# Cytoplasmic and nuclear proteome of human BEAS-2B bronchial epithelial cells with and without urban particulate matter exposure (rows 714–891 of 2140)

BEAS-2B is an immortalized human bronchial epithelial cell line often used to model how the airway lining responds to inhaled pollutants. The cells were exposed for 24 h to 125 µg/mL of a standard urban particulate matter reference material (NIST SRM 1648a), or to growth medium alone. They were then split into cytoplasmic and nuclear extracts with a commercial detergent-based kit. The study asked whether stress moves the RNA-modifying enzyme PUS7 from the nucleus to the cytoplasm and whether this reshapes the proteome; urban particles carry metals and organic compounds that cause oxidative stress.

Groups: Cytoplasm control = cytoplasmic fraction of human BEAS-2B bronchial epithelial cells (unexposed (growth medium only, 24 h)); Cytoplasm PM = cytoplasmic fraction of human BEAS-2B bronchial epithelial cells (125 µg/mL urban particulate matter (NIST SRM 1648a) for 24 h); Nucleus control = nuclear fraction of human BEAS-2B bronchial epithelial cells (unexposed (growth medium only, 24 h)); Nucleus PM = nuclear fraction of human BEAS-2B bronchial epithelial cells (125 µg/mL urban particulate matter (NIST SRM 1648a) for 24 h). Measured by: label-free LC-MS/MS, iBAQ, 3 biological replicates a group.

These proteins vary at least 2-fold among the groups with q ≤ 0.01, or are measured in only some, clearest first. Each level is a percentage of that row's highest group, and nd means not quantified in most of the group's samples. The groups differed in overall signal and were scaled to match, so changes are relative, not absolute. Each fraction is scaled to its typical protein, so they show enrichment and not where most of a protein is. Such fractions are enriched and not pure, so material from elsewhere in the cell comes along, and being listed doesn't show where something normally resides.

| symbol | protein | Cytoplasm control | Cytoplasm PM | Nucleus control | Nucleus PM |
| --- | --- | --- | --- | --- | --- |
| CDC42BPB | Serine/threonine-protein kinase MRCK beta | 7 | 8 | 76 | 100 |
| SLFN11 | Schlafen family member 11 | 20 | 18 | 84 | 100 |
| ZNF207 | BUB3-interacting and GLEBS motif-containing protein ZNF207 | 5 | 10 | 41 | 100 |
| CALR | Calreticulin | 100 | 76 | 21 | 19 |
| CHMP1B | Charged multivesicular body protein 1b | 9 | 15 | 100 | 70 |
| ITGB4 | Integrin beta-4 | 100 | 58 | 13 | 8 |
| CNPY2 | Protein canopy homolog 2 | 100 | 99 | 18 | 32 |
| OLA1 | Obg-like ATPase 1 | 100 | 100 | 21 | 33 |
| CAPN2 | Calpain-2 catalytic subunit | 100 | 91 | 19 | 30 |
| AGO2 | Protein argonaute-2 | 7 | 14 | 81 | 100 |
| NUP205 | Nuclear pore complex protein Nup205 | 11 | 7 | 100 | 59 |
| PHF6 | PHD finger protein 6 | 22 | 18 | 100 | 55 |
| LIPA | Lysosomal acid lipase/cholesteryl ester hydrolase | 91 | 100 | 10 | 13 |
| IDH2 | Isocitrate dehydrogenase [NADP], mitochondrial | 100 | 79 | 7 | 20 |
| POLR2C | DNA-directed RNA polymerase II subunit RPB3 | 11 | 15 | 88 | 100 |
| IPO4 | Importin-4 | 87 | 100 | 16 | 37 |
| EXOSC6 | Exosome complex component MTR3 | 8 | 19 | 84 | 100 |
| PTPA | Serine/threonine-protein phosphatase 2A activator | 94 | 100 | 18 | 22 |
| EHD4 | EH domain-containing protein 4 | 19 | 20 | 100 | 89 |
| PCK2 | Phosphoenolpyruvate carboxykinase [GTP], mitochondrial | 23 | 100 | nd | 10 |
| RBBP7 | Histone-binding protein RBBP7 | 17 | 16 | 90 | 100 |
| ABI1 | Abl interactor 1 | 10 | 10 | 100 | 88 |
| ELMO2 | Engulfment and cell motility protein 2 | 16 | 13 | 93 | 100 |
| CAPNS1 | Calpain small subunit 1 | 96 | 100 | 19 | 21 |
| PDCD6IP | Programmed cell death 6-interacting protein | 100 | 93 | 23 | 28 |
| ZGPAT | Zinc finger CCCH-type with G patch domain-containing protein | 9 | 11 | 100 | 59 |
| PI4KA | Phosphatidylinositol 4-kinase alpha | 10 | 12 | 100 | 76 |
| PSMD11 | 26S proteasome non-ATPase regulatory subunit 11 | 91 | 100 | 19 | 25 |
| USP5 | Ubiquitin carboxyl-terminal hydrolase 5 | 100 | 96 | 18 | 20 |
| SKIC8 | Superkiller complex protein 8 | 19 | 22 | 100 | 98 |
| PSMD12 | 26S proteasome non-ATPase regulatory subunit 12 | 95 | 100 | 22 | 24 |
| BCL2L1 | Bcl-2-like protein 1 | 100 | 48 | 15 | 13 |
| PAICS | Bifunctional phosphoribosylaminoimidazole carboxylase/phosphoribosylaminoimidazole succinocarboxamide synthetase | 90 | 100 | 20 | 52 |
| NMI | N-myc-interactor | 10 | 20 | 100 | 94 |
| PSMC1 | 26S proteasome regulatory subunit 4 | 97 | 100 | 24 | 23 |
| PALS1 | Protein PALS1 | 14 | 8 | 100 | 81 |
| TRIP13 | Pachytene checkpoint protein 2 homolog | 92 | 100 | 14 | 17 |
| PSMB2 | Proteasome subunit beta type-2 | 100 | 93 | 16 | 13 |
| NOSIP | Nitric oxide synthase-interacting protein | 18 | 14 | 100 | 63 |
| BTF3 | Transcription factor BTF3 | 100 | 93 | 13 | 14 |
| MPDZ | Multiple PDZ domain protein | nd | 7 | 100 | 64 |
| TBCE | Tubulin-specific chaperone E | 100 | 90 | 15 | 40 |
| SFXN1 | Sideroflexin-1 | 100 | 95 | 12 | 11 |
| CANX | Calnexin | 90 | 100 | 24 | 22 |
| DNM1L | Dynamin-1-like protein | 93 | 100 | 20 | 34 |
| RPP30 | Ribonuclease P protein subunit p30 | 11 | 11 | 85 | 100 |
| ETFA | Electron transfer flavoprotein subunit alpha, mitochondrial | 74 | 100 | 10 | 9 |
| LNPEP | Leucyl-cystinyl aminopeptidase | 100 | 71 | nd | 13 |
| FTL | Ferritin light chain | 100 | 94 | 17 | 24 |
| PRRC1 | Protein PRRC1 | 80 | 100 | 9 | 10 |
| CKB | Creatine kinase B-type | 100 | 81 | 18 | 12 |
| ATP6V1A | V-type proton ATPase catalytic subunit A | 100 | 100 | 20 | 30 |
| PSMC4 | 26S proteasome regulatory subunit 6B | 98 | 100 | 18 | 25 |
| RRM1 | Ribonucleoside-diphosphate reductase large subunit | 100 | 76 | 17 | 44 |
| NELFCD | Negative elongation factor C/D | 14 | 31 | 100 | 94 |
| DCUN1D5 | DCN1-like protein 5 | nd | 10 | 100 | 80 |
| CDK2 | Cyclin-dependent kinase 2 | 12 | 13 | 100 | 97 |
| EIF4A3 | Eukaryotic initiation factor 4A-III | 26 | 23 | 70 | 100 |
| EEF1E1 | Eukaryotic translation elongation factor 1 epsilon-1 | 81 | 100 | 11 | 19 |
| HMOX2 | Heme oxygenase 2 | 73 | 100 | nd | 13 |
| PELO | Protein pelota homolog | 22 | 20 | 97 | 100 |
| SUGT1 | Protein SGT1 homolog | 100 | 86 | 16 | 19 |
| CTBP2 | C-terminal-binding protein 2 | 15 | 19 | 100 | 94 |
| BLVRA | Biliverdin reductase A | 100 | 92 | 22 | 30 |
| RPS14 | Small ribosomal subunit protein uS11 | 100 | 83 | 12 | 19 |
| PRPS2 | Ribose-phosphate pyrophosphokinase 2 | 100 | 84 | 14 | 35 |
| PGRMC2 | Membrane-associated progesterone receptor component 2 | 100 | 100 | 23 | 14 |
| ARF4 | ADP-ribosylation factor 4 | 89 | 100 | 21 | 31 |
| IPO9 | Importin-9 | 100 | 88 | 16 | 21 |
| TOMM22 | Mitochondrial import receptor subunit TOM22 homolog | 100 | 94 | 10 | 15 |
| NUDT21 | Cleavage and polyadenylation specificity factor subunit 5 | 13 | 17 | 85 | 100 |
| PSMC2 | 26S proteasome regulatory subunit 7 | 84 | 100 | 23 | 22 |
| THBS1 | Thrombospondin-1 | 22 | 17 | 8 | 100 |
| LSM3 | U6 snRNA-associated Sm-like protein LSm3 | 7 | 28 | 35 | 100 |
| PLAA | Phospholipase A-2-activating protein | 86 | 100 | 14 | 14 |
| GPI | Glucose-6-phosphate isomerase | 100 | 92 | 20 | 19 |
| ATP13A1 | Endoplasmic reticulum transmembrane helix translocase | 23 | 14 | 100 | 80 |
| THOP1 | Thimet oligopeptidase | 68 | 100 | nd | 11 |
| PDLIM1 | PDZ and LIM domain protein 1 | 95 | 100 | 16 | 16 |
| PSMA1 | Proteasome subunit alpha type-1 | 88 | 100 | 8 | 8 |
| SHCBP1 | SHC SH2 domain-binding protein 1 | nd | 10 | 100 | 33 |
| C3 | Complement C3 | 26 | 9 | 100 | 70 |
| OAT | Ornithine aminotransferase, mitochondrial | 66 | 100 | 14 | 25 |
| FEN1 | Flap endonuclease 1 | 26 | 24 | 100 | 81 |
| PRPF38A | Pre-mRNA-splicing factor 38A | 15 | nd | 100 | 87 |
| HPF1 | Histone PARylation factor 1 | 17 | 8 | 55 | 100 |
| AP2B1 | AP-2 complex subunit beta | 28 | 22 | 81 | 100 |
| PKM | Pyruvate kinase PKM | 100 | 94 | 28 | 31 |
| ELOA | Elongin-A | 8 | 13 | 100 | 70 |
| PNO1 | RNA-binding protein PNO1 | 14 | 15 | 79 | 100 |
| YJU2 | Splicing factor YJU2 | 11 | 13 | 66 | 100 |
| ITGAV | Integrin alpha-V | 100 | 95 | 11 | 10 |
| OTUB1 | Ubiquitin thioesterase OTUB1 | 100 | 100 | 15 | 25 |
| TYMS | Thymidylate synthase | 100 | 58 | 28 | 8 |
| ACTN4 | Alpha-actinin-4 | 30 | 26 | 91 | 100 |
| BRIX1 | Ribosome biogenesis protein BRX1 homolog | 9 | 13 | 75 | 100 |
| TAOK1 | Serine/threonine-protein kinase TAO1 | 5 | nd | 100 | 81 |
| ELAVL1 | ELAV-like protein 1 | 12 | 20 | 49 | 100 |
| DCUN1D1 | DCN1-like protein 1 | 27 | 17 | 87 | 100 |
| PDHB | Pyruvate dehydrogenase E1 component subunit beta, mitochondrial | 73 | 100 | 17 | 26 |
| CSE1L | Exportin-2 | 100 | 93 | 23 | 25 |
| PFKL | ATP-dependent 6-phosphofructokinase, liver type | 100 | 87 | nd | 12 |
| IDH3A | Isocitrate dehydrogenase [NAD] subunit alpha, mitochondrial | 100 | 100 | 11 | 29 |
| HMGB2 | High mobility group protein B2 | 25 | 20 | 100 | 95 |
| NSUN5 | 28S rRNA (cytosine-C(5))-methyltransferase | nd | 9 | 81 | 100 |
| MVP | Major vault protein | 28 | 23 | 100 | 91 |
| PSMB3 | Proteasome subunit beta type-3 | 100 | 81 | 20 | 22 |
| SHMT2 | Serine hydroxymethyltransferase, mitochondrial | 71 | 100 | 18 | 35 |
| KIF11 | Kinesin-like protein KIF11 | 24 | 16 | 100 | 92 |
| RPS20 | Small ribosomal subunit protein uS10 | 100 | 53 | 9 | 11 |
| UBE2K | Ubiquitin-conjugating enzyme E2 K | 90 | 100 | 17 | 14 |
| GNL3L | Guanine nucleotide-binding protein-like 3-like protein | nd | 6 | 100 | 55 |
| FLNB | Filamin-B | 23 | 36 | 91 | 100 |
| DDX41 | Probable ATP-dependent RNA helicase DDX41 | 12 | 8 | 100 | 55 |
| ECI1 | Enoyl-CoA delta isomerase 1, mitochondrial | 100 | 82 | 14 | 20 |
| CYRIB | CYFIP-related Rac1 interactor B | 87 | 100 | 21 | 32 |
| PGD | 6-phosphogluconate dehydrogenase, decarboxylating | 88 | 100 | 21 | 49 |
| EYA3 | Protein phosphatase EYA3 | 9 | 8 | 100 | 52 |
| ATP1A1 | Sodium/potassium-transporting ATPase subunit alpha-1 | 100 | 85 | 37 | 22 |
| GCLM | Glutamate--cysteine ligase regulatory subunit | 55 | 100 | 15 | 33 |
| ENO1 | Alpha-enolase | 85 | 100 | 26 | 32 |
| PRKAG1 | 5'-AMP-activated protein kinase subunit gamma-1 | 92 | 100 | 13 | 36 |
| GNA11 | Guanine nucleotide-binding protein subunit alpha-11 | 100 | 100 | 35 | 12 |
| FMR1 | Fragile X messenger ribonucleoprotein 1 | 18 | 12 | 100 | 98 |
| ZW10 | Centromere/kinetochore protein zw10 homolog | 100 | 90 | 11 | 11 |
| BASP1 | Brain acid soluble protein 1 | 100 | 42 | 23 | 5 |
| NSFL1C | NSFL1 cofactor p47 | 67 | 100 | 22 | 17 |
| BUD31 | Protein BUD31 homolog | 14 | 12 | 63 | 100 |
| ARFGAP2 | ADP-ribosylation factor GTPase-activating protein 2 | 20 | 15 | 100 | 55 |
| KCMF1 | E3 ubiquitin-protein ligase KCMF1 | 82 | 100 | 13 | 16 |
| PLEC | Plectin | 35 | 26 | 82 | 100 |
| SCRIB | Protein scribble homolog | 21 | 17 | 100 | 85 |
| RPS25 | Small ribosomal subunit protein eS25 | 100 | 95 | 17 | 22 |
| NIFK | MKI67 FHA domain-interacting nucleolar phosphoprotein | 7 | 13 | 100 | 74 |
| DAP3 | Small ribosomal subunit protein mS29 | 88 | 100 | 16 | 37 |
| ATXN10 | Ataxin-10 | 100 | 92 | 45 | 21 |
| ATP5MG | ATP synthase F(0) complex subunit g, mitochondrial | 95 | 100 | 17 | 17 |
| RARS1 | Arginine--tRNA ligase, cytoplasmic | 100 | 99 | 26 | 29 |
| PSMA3 | Proteasome subunit alpha type-3 | 100 | 94 | 17 | 18 |
| STK10 | Serine/threonine-protein kinase 10 | 10 | 14 | 93 | 100 |
| PHPT1 | 14 kDa phosphohistidine phosphatase | 69 | 100 | nd | 9 |
| PSMD7 | 26S proteasome non-ATPase regulatory subunit 7 | 100 | 100 | 9 | 19 |
| MLX | Max-like protein X | nd | 4 | 100 | 72 |
| HSP90B1 | Endoplasmin | 94 | 100 | 23 | 35 |
| REPIN1 | DNA-binding protein REPIN1 | 5 | 6 | 100 | 24 |
| ATP5PB | ATP synthase peripheral stalk subunit b, mitochondrial | 100 | 83 | 13 | 12 |
| PSMC6 | 26S proteasome regulatory subunit 10B | 73 | 100 | 13 | 15 |
| CCNA2 | Cyclin-A2 | 10 | nd | 100 | 62 |
| PRKAR1A | cAMP-dependent protein kinase type I-alpha regulatory subunit | 100 | 84 | 16 | 18 |
| UMPS | Uridine 5'-monophosphate synthase | 100 | 87 | nd | 16 |
| AGAP3 | Arf-GAP with GTPase, ANK repeat and PH domain-containing protein 3 | nd | 4 | 99 | 100 |
| RPS16 | Small ribosomal subunit protein uS9 | 100 | 93 | 24 | 22 |
| RDX | Radixin | 28 | 22 | 100 | 76 |
| ACOT7 | Cytosolic acyl coenzyme A thioester hydrolase | 100 | 94 | 23 | 27 |
| TTI2 | TELO2-interacting protein 2 | 80 | 100 | 6 | 95 |
| KDM3B | Lysine-specific demethylase 3B | 26 | 14 | 100 | 69 |
| PITPNB | Phosphatidylinositol transfer protein beta isoform | 94 | 100 | 13 | 13 |
| BLM | RecQ-like DNA helicase BLM | 10 | nd | 88 | 100 |
| DOCK1 | Dedicator of cytokinesis protein 1 | 10 | 6 | 73 | 100 |
| RAB1A | Ras-related protein Rab-1A | 92 | 100 | 13 | 24 |
| PALLD | Palladin | 11 | nd | 100 | 59 |
| CIRBP | Cold-inducible RNA-binding protein | 21 | 24 | 100 | 73 |
| PSMD8 | 26S proteasome non-ATPase regulatory subunit 8 | 95 | 100 | 17 | 16 |
| RPL11 | Large ribosomal subunit protein uL5 | 100 | 92 | 21 | 33 |
| PDHA1 | Pyruvate dehydrogenase E1 component subunit alpha, somatic form, mitochondrial | 92 | 100 | 24 | 30 |
| ACO2 | Aconitate hydratase, mitochondrial | 94 | 100 | 22 | 31 |
| TMX3 | Protein disulfide-isomerase TMX3 | 58 | 100 | 7 | nd |
| ARHGAP17 | Rho GTPase-activating protein 17 | 18 | 17 | 100 | 77 |
| NUP93 | Nuclear pore complex protein Nup93 | 23 | 21 | 100 | 89 |
| GET3 | ATPase GET3 | 100 | 77 | 23 | 30 |
| LBR | Delta(14)-sterol reductase LBR | 21 | 10 | 100 | 85 |
| PLS1 | Plastin-1 | 17 | 16 | 69 | 100 |
| PRDX2 | Peroxiredoxin-2 | 99 | 100 | 21 | 97 |
| CDK5 | Cyclin-dependent kinase 5 | 100 | 58 | 12 | 16 |
| CMTR1 | Cap-specific mRNA (nucleoside-2'-O-)-methyltransferase 1 | 11 | 13 | 100 | 83 |
| VAPB | Vesicle-associated membrane protein-associated protein B/C | 96 | 100 | 15 | 24 |
| TPP2 | Tripeptidyl-peptidase 2 | 78 | 100 | 15 | 44 |
| TM9SF2 | Transmembrane 9 superfamily member 2 | 100 | 95 | 17 | 23 |